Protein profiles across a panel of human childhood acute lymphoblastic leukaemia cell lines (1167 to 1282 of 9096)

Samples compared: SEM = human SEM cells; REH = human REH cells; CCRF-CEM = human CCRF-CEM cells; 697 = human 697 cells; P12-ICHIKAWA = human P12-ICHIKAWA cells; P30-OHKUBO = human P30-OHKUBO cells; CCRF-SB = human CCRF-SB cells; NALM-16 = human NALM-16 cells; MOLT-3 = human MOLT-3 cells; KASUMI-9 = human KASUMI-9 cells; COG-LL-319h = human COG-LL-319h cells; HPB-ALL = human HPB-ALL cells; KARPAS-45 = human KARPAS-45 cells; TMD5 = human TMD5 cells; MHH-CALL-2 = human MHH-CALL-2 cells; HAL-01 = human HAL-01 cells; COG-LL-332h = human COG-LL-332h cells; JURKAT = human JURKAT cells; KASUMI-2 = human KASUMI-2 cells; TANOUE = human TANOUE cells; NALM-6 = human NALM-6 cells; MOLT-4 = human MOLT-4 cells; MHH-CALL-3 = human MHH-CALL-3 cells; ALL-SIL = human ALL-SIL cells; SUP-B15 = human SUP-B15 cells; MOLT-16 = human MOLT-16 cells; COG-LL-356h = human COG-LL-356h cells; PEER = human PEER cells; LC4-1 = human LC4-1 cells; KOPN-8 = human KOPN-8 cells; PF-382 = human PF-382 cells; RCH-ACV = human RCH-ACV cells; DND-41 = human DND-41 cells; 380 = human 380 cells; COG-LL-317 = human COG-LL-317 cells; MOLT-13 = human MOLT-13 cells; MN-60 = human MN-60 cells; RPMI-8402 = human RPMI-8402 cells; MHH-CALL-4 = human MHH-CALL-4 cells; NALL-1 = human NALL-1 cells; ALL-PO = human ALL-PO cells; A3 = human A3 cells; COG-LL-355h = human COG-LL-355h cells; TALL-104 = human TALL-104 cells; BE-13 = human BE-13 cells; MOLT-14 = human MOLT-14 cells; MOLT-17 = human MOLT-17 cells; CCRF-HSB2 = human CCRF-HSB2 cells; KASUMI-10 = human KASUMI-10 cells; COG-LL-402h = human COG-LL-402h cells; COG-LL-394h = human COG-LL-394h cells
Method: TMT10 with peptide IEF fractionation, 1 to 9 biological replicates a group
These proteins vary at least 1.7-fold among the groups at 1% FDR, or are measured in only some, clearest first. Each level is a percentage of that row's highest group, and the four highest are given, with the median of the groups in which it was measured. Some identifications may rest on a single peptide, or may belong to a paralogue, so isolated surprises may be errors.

Dynamin-1 (DNM1): SEM (100), RPMI-8402 (67), NALM-6 (64), PF-382 (49), median of 51 (15); Glycylpeptide N-tetradecanoyltransferase 2 (NMT2): COG-LL-355h (100), ALL-SIL (94), TMD5 (93), TALL-104 (89), median of 51 (42); Shootin-1 (SHTN1): A3 (100), PF-382 (97), JURKAT (74), SEM (73), median of 50 (13); Ras GTPase-activating-like protein IQGAP1 (IQGAP1): TALL-104 (100), SEM (62), KOPN-8 (58), ALL-SIL (57), median of 51 (44); Bridging integrator 2 (BIN2): TALL-104 (100), COG-LL-332h (86), CCRF-CEM (75), CCRF-HSB2 (65), median of 51 (14); Colorectal mutant cancer protein (MCC): TALL-104 (100), MOLT-16 (62), MOLT-17 (48), CCRF-HSB2 (43), median of 51 (14); Serine/threonine-protein kinase PAK 1 (PAK1): COG-LL-394h (100), SUP-B15 (92), CCRF-SB (91), MHH-CALL-3 (90), median of 51 (53); Docking protein 3 (DOK3): MN-60 (100), RCH-ACV (91), COG-LL-319h (85), MHH-CALL-4 (83), median of 33 (14); TNF receptor-associated factor 1 (TRAF1): COG-LL-356h (100), CCRF-SB (92), TALL-104 (18), MOLT-16 (16), median of 51 (5); Arf-GAP with SH3 domain, ANK repeat and PH domain-containing protein 2 (ASAP2): MHH-CALL-3 (100), SUP-B15 (100), LC4-1 (98), COG-LL-355h (96), median of 51 (44); Allograft inflammatory factor 1 (AIF1): COG-LL-355h (100), TMD5 (51), 380 (34), NALL-1 (34), median of 51 (13); enoyl-CoA delta isomerase 2 (ECI2): BE-13 (100), COG-LL-355h (92), PEER (85), A3 (80), median of 51 (55); Gamma-parvin (PARVG): TALL-104 (100), BE-13 (100), PEER (97), COG-LL-355h (89), median of 51 (55); Myocyte-specific enhancer factor 2C (MEF2C): 697 (100), SEM (88), COG-LL-402h (74), COG-LL-319h (72), median of 51 (25); EGF domain-specific O-linked N-acetylglucosamine transferase (EOGT): CCRF-HSB2 (100), COG-LL-394h (100), TALL-104 (97), HAL-01 (92), median of 51 (45); Neuronal vesicle trafficking-associated protein 1 (NSG1): COG-LL-317 (100), NALM-6 (91), KARPAS-45 (55), KASUMI-2 (55), median of 42 (9); Thy-1 cell surface antigen (THY1): MOLT-13 (100), RPMI-8402 (93), JURKAT (42), MOLT-3 (36), median of 51 (7); FYVE, RhoGEF and PH domain containing 4 (FGD4): LC4-1 (100), COG-LL-355h (77), MHH-CALL-2 (74), TMD5 (70), median of 51 (20); Endonuclease 8-like 3 (NEIL3): HPB-ALL (100), MOLT-17 (70), CCRF-CEM (68), COG-LL-317 (67), median of 51 (30); tRNA (guanosine(18)-2'-O)-methyltransferase TARBP1 (TARBP1): 697 (100), SUP-B15 (89), P12-ICHIKAWA (75), LC4-1 (69), median of 51 (48); Neuroligin-4, X-linked (NLGN4X): MHH-CALL-2 (100), LC4-1 (90), KASUMI-9 (52), DND-41 (48), median of 51 (10); Coronin-1B (CORO1B): MN-60 (100), TMD5 (86), KOPN-8 (79), 380 (73), median of 51 (32); Voltage-gated hydrogen channel 1 (HVCN1): TMD5 (100), KASUMI-10 (97), MHH-CALL-2 (94), CCRF-SB (94), median of 51 (27); G protein-coupled receptor kinase 3 (GRK3): BE-13 (100), ALL-SIL (86), PEER (83), COG-LL-332h (78), median of 51 (28).
Guanylate-binding protein 5 (GBP5): DND-41 (100), TALL-104 (91), BE-13 (77), SUP-B15 (47), median of 51 (11); FYVE, RhoGEF and PH domain-containing protein 2 (FGD2): CCRF-SB (100), COG-LL-356h (66), COG-LL-402h (55), MN-60 (48), median of 51 (13); selenoprotein I (SELENOI): KARPAS-45 (100), PF-382 (64), JURKAT (52), MOLT-4 (45), median of 47 (19); Mitochondrial ornithine transporter 1 (SLC25A15): LC4-1 (100), 697 (67), TANOUE (62), KASUMI-2 (59), median of 51 (29); Moesin (MSN): TALL-104 (100), COG-LL-332h (64), CCRF-HSB2 (64), KASUMI-10 (60), median of 51 (39); Cystathionine gamma-lyase (CTH): MN-60 (100), CCRF-SB (70), COG-LL-356h (65), TANOUE (56), median of 51 (18); Cathepsin B (CTSB): COG-LL-355h (100), COG-LL-394h (80), DND-41 (54), TALL-104 (53), median of 51 (25); Butyrophilin subfamily 3 member A2 (BTN3A2): TALL-104 (100), CCRF-SB (97), P12-ICHIKAWA (83), MOLT-16 (79), median of 51 (39); CD81 antigen (CD81): COG-LL-394h (100), MHH-CALL-2 (83), MN-60 (77), SEM (69), median of 51 (41); Transcription factor COE1 (EBF1): MHH-CALL-3 (100), COG-LL-319h (90), KASUMI-2 (89), COG-LL-402h (87), median of 51 (29); Zinc finger and BTB domain-containing protein 16 (ZBTB16): PEER (100), MOLT-13 (74), COG-LL-332h (57), MOLT-14 (34), median of 40 (10); phytanoyl-CoA 2-hydroxylase (PHYH): NALM-6 (100), LC4-1 (79), NALM-16 (70), 380 (69), median of 51 (30); amyloid beta precursor protein binding family B member 1 (APBB1): TALL-104 (100), HPB-ALL (73), COG-LL-317 (52), P12-ICHIKAWA (45), median of 47 (9); Aminopeptidase N (ANPEP): MHH-CALL-4 (100), MHH-CALL-2 (77), SEM (61), TMD5 (58), median of 51 (12); Thyroid receptor-interacting protein 6 (TRIP6): ALL-PO (100), BE-13 (95), PEER (88), SEM (77), median of 51 (58); E3 ubiquitin-protein ligase makorin-3 (MKRN3): RPMI-8402 (100), KARPAS-45 (96), NALM-6 (95), MOLT-13 (84), median of 51 (36); CD40 ligand (CD40LG): JURKAT (100), RPMI-8402 (71), MOLT-3 (61), P12-ICHIKAWA (49), median of 46 (5); ADP-ribosylhydrolase like 1 (ADPRHL1): HAL-01 (100), NALM-6 (80), P30-OHKUBO (79), NALL-1 (73), median of 51 (18); Glycine dehydrogenase (decarboxylating), mitochondrial (GLDC): KASUMI-9 (100), LC4-1 (77), P30-OHKUBO (48), 697 (39), median of 51 (10); HLA class I histocompatibility antigen, alpha chain G (HLA-G): SUP-B15 (100), TALL-104 (92), COG-LL-356h (81), MHH-CALL-2 (59), median of 51 (24); Adenylate cyclase type 6 (ADCY6): SUP-B15 (100), COG-LL-355h (85), SEM (71), TMD5 (59), median of 51 (25); Microtubule-associated protein 2 (MAP2): KASUMI-9 (100), COG-LL-402h (84), LC4-1 (82), KASUMI-2 (60), median of 51 (13); SID1 transmembrane family member 2 (SIDT2): KASUMI-10 (100), ALL-PO (85), COG-LL-394h (83), TALL-104 (66), median of 51 (22); Asparagine synthetase [glutamine-hydrolyzing] (ASNS): TANOUE (100), KOPN-8 (55), CCRF-SB (50), P30-OHKUBO (47), median of 51 (23).
glutamate receptor interacting protein 1 (GRIP1): 697 (100), COG-LL-402h (83), MHH-CALL-3 (67), KASUMI-9 (65), median of 46 (23); Dynein light chain Tctex-type 3 (DYNLT3): TALL-104 (100), COG-LL-394h (83), CCRF-HSB2 (79), COG-LL-355h (74), median of 51 (41); Delta(24)-sterol reductase (DHCR24): SEM (100), CCRF-CEM (83), JURKAT (81), COG-LL-332h (80), median of 51 (42); Annexin A4 (ANXA4): COG-LL-356h (100), TALL-104 (98), CCRF-SB (92), LC4-1 (86), median of 51 (40); Remodeling and spacing factor 1 (RSF1): REH (100), P12-ICHIKAWA (91), RPMI-8402 (88), KASUMI-9 (83), median of 51 (73); Lysosomal protective protein (CTSA): TALL-104 (100), COG-LL-355h (44), KASUMI-10 (43), COG-LL-394h (41), median of 51 (27); acyl-CoA synthetase medium chain family member 3 (ACSM3): COG-LL-356h (100), NALL-1 (80), 697 (77), NALM-6 (45), median of 51 (16); Coronin-1A (CORO1A): TALL-104 (100), COG-LL-317 (65), MOLT-16 (54), COG-LL-394h (53), median of 51 (34); Hematopoietic lineage cell-specific protein (HCLS1): TALL-104 (100), MN-60 (70), CCRF-SB (68), COG-LL-356h (66), median of 51 (48); AKT serine/threonine kinase 3 (AKT3): MHH-CALL-3 (100), HPB-ALL (89), KASUMI-2 (85), TANOUE (71), median of 51 (47); BAG family molecular chaperone regulator 3 (BAG3): ALL-PO (100), A3 (92), JURKAT (88), DND-41 (87), median of 51 (39); Guanine nucleotide-binding protein G(z) subunit alpha (GNAZ): COG-LL-402h (100), ALL-PO (72), 380 (70), COG-LL-355h (54), median of 51 (17); Receptor-type tyrosine-protein phosphatase delta (PTPRD): RPMI-8402 (100), MOLT-4 (43), 697 (32), COG-LL-332h (28), median of 51 (9); Zinc finger protein 768 (ZNF768): HPB-ALL (100), NALL-1 (59), REH (57), TMD5 (55), median of 51 (35); NPC intracellular cholesterol transporter 1 (NPC1): TMD5 (100), SUP-B15 (84), LC4-1 (70), P30-OHKUBO (67), median of 51 (26); Guanine nucleotide-binding protein subunit alpha-15 (GNA15): COG-LL-317 (100), KARPAS-45 (99), DND-41 (97), MOLT-17 (87), median of 51 (40); T-cell surface glycoprotein CD4 (CD4): HPB-ALL (100), ALL-SIL (44), CCRF-CEM (42), P12-ICHIKAWA (34), median of 51 (7); Interleukin-1 receptor-associated kinase 3 (IRAK3): ALL-PO (100), SEM (97), KARPAS-45 (77), MHH-CALL-2 (62), median of 51 (22); Repulsive guidance molecule A (RGMA): COG-LL-394h (100), RCH-ACV (93), MHH-CALL-4 (92), COG-LL-355h (60), median of 50 (10); Polypeptide N-acetylgalactosaminyltransferase 14 (GALNT14): SUP-B15 (100), ALL-PO (93), MHH-CALL-3 (79), RCH-ACV (63), median of 51 (21); Kinesin-like protein KIF21A (KIF21A): CCRF-SB (100), MHH-CALL-3 (67), COG-LL-356h (65), HAL-01 (62), median of 51 (20); Cathepsin W (CTSW): MOLT-16 (100), TALL-104 (83), CCRF-CEM (43), MOLT-17 (38), median of 51 (6); Glutathione S-transferase P (GSTP1): RPMI-8402 (100), MN-60 (91), MOLT-14 (77), ALL-SIL (70), median of 51 (46); mannosidase alpha class 2B member 2 (MAN2B2): TALL-104 (100), COG-LL-394h (52), COG-LL-355h (49), KASUMI-10 (39), median of 51 (24).
DNA oxidative demethylase ALKBH2 (ALKBH2): A3 (100), JURKAT (92), TANOUE (85), MN-60 (74), median of 51 (43); Plastin-2 (LCP1): TALL-104 (100), COG-LL-356h (65), CCRF-SB (62), MOLT-16 (55), median of 51 (36); Protein tyrosine phosphatase type IVA 2 (PTP4A2): KARPAS-45 (100), ALL-SIL (84), BE-13 (79), P12-ICHIKAWA (72), median of 51 (30); Regulator of G-protein signaling 19 (RGS19): KASUMI-10 (100), COG-LL-355h (98), NALL-1 (97), TALL-104 (88), median of 51 (42); Inositol monophosphatase 2 (IMPA2): COG-LL-394h (100), NALL-1 (80), MHH-CALL-2 (75), PEER (63), median of 51 (39); ER degradation-enhancing alpha-mannosidase-like protein 1 (EDEM1): RCH-ACV (100), SUP-B15 (98), 697 (75), DND-41 (60), median of 51 (37); inositol polyphosphate-5-phosphatase A (INPP5A): KASUMI-10 (100), TMD5 (62), SEM (60), TALL-104 (55), median of 51 (29); Pterin-4-alpha-carbinolamine dehydratase (PCBD1): CCRF-SB (100), TALL-104 (86), TANOUE (84), LC4-1 (82), median of 51 (41); TANK-binding kinase 1-binding protein 1 (TBKBP1): SUP-B15 (100), SEM (70), MHH-CALL-4 (69), CCRF-SB (60), median of 51 (29); Patatin-like phospholipase domain-containing protein 4 (PNPLA4): MOLT-14 (100), MN-60 (88), COG-LL-356h (74), MHH-CALL-2 (74), median of 42 (11); ETS domain-containing protein Elk-3 (ELK3): SUP-B15 (100), COG-LL-355h (87), MHH-CALL-4 (79), HAL-01 (52), median of 51 (14); Sortilin-related receptor (SORL1): COG-LL-355h (100), 380 (97), MHH-CALL-2 (93), CCRF-SB (91), median of 51 (45); Serine protease HTRA3 (HTRA3): ALL-PO (100), COG-LL-402h (71), KASUMI-10 (52), MHH-CALL-3 (52), median of 51 (7); G protein signaling modulator 1 (GPSM1): ALL-PO (100), 380 (67), 697 (62), RCH-ACV (60), median of 51 (21); Phospholipid-transporting ATPase ID (ATP8B2): NALM-6 (100), COG-LL-355h (94), RCH-ACV (73), MOLT-13 (72), median of 51 (40); B-cell lymphoma 6 protein (BCL6): MN-60 (100), COG-LL-319h (93), RCH-ACV (89), MHH-CALL-3 (86), median of 51 (25); nicotinamide nucleotide transhydrogenase (NNT): NALM-6 (100), P30-OHKUBO (95), TMD5 (87), LC4-1 (79), median of 50 (32); Junctional cadherin 5-associated protein (JCAD): COG-LL-355h (100), 697 (95), TMD5 (61), HAL-01 (57), median of 42 (15); Coiled-coil domain-containing protein 85C (CCDC85C): NALM-16 (100), PF-382 (85), MHH-CALL-2 (80), DND-41 (79), median of 51 (49); Tripartite motif-containing protein 46 (TRIM46): COG-LL-402h (100), MOLT-13 (98), MOLT-14 (86), RCH-ACV (85), median of 51 (38); Major vault protein (MVP): TALL-104 (100), CCRF-SB (87), COG-LL-356h (69), KASUMI-10 (21), median of 51 (8); Tyrosine-protein kinase JAK3 (JAK3): CCRF-HSB2 (100), ALL-SIL (100), TALL-104 (95), COG-LL-356h (91), median of 51 (46); Sorting nexin-30 (SNX30): SEM (100), MN-60 (92), MHH-CALL-3 (85), KASUMI-10 (81), median of 51 (41); Actin-binding protein WASF1 (WASF1): COG-LL-402h (100), COG-LL-319h (90), 380 (89), RCH-ACV (81), median of 51 (55).
Mitogen-activated protein kinase kinase kinase kinase 2 (MAP4K2): COG-LL-356h (100), COG-LL-355h (88), CCRF-SB (86), 380 (67), median of 51 (39); Glutathione S-transferase Mu 1 (GSTM1): COG-LL-394h (100), RCH-ACV (97), 380 (89), MOLT-14 (84), median of 51 (38); Regulating synaptic membrane exocytosis protein 3 (RIMS3): NALM-6 (100), ALL-PO (45), MN-60 (43), TANOUE (41), median of 51 (18); Helicase MOV-10 (MOV10): MOLT-14 (100), RPMI-8402 (96), DND-41 (92), ALL-PO (88), median of 51 (64); Ferritin light chain (FTL): COG-LL-355h (100), COG-LL-394h (76), MHH-CALL-4 (60), MN-60 (48), median of 51 (15); Mucolipin-2 (MCOLN2): COG-LL-356h (100), CCRF-SB (85), MN-60 (45), 380 (40), median of 50 (8); F-BAR and double SH3 domains protein 1 (FCHSD1): 380 (100), COG-LL-355h (94), COG-LL-402h (93), KASUMI-9 (90), median of 51 (26); Seipin (BSCL2): MOLT-14 (100), BE-13 (53), COG-LL-394h (45), REH (43), median of 51 (27); Serine/threonine-protein kinase 4 (STK4): TALL-104 (100), COG-LL-356h (65), CCRF-SB (62), MN-60 (60), median of 51 (34); Transcription factor MafK (MAFK): KARPAS-45 (100), ALL-SIL (67), ALL-PO (61), JURKAT (59), median of 51 (38); Lysosomal alpha-mannosidase (MAN2B1): TALL-104 (100), KASUMI-10 (95), COG-LL-355h (94), CCRF-SB (63), median of 51 (33); Interleukin-1 beta (IL1B): NALL-1 (100), SUP-B15 (78), MHH-CALL-2 (56), TMD5 (49), median of 49 (10); Noggin (NOG): TMD5 (100), KASUMI-10 (78), RCH-ACV (65), COG-LL-355h (57), median of 51 (16); solute carrier family 37 member 4 (SLC37A4): COG-LL-394h (100), LC4-1 (81), SEM (77), NALM-6 (73), median of 51 (50); SWI/SNF-related matrix-associated actin-dependent regulator of chromatin subfamily A member 2 (SMARCA2): COG-LL-394h (100), TMD5 (89), TALL-104 (81), COG-LL-356h (78), median of 51 (49); organic solute carrier partner 1 (OSCP1): MOLT-14 (100), JURKAT (92), A3 (78), REH (70), median of 51 (35); Rab-3A-interacting protein (RAB3IP): HPB-ALL (100), LC4-1 (72), MN-60 (67), 380 (67), median of 51 (43); Galactocerebrosidase (GALC): TALL-104 (100), KASUMI-10 (97), PEER (67), ALL-PO (48), median of 51 (21); Pleckstrin homology domain-containing family G member 1 (PLEKHG1): HPB-ALL (100), COG-LL-317 (61), KOPN-8 (44), MN-60 (37), median of 51 (12); Scavenger receptor class F member 1 (SCARF1): MHH-CALL-4 (100), SUP-B15 (86), COG-LL-394h (82), MHH-CALL-2 (73), median of 51 (29).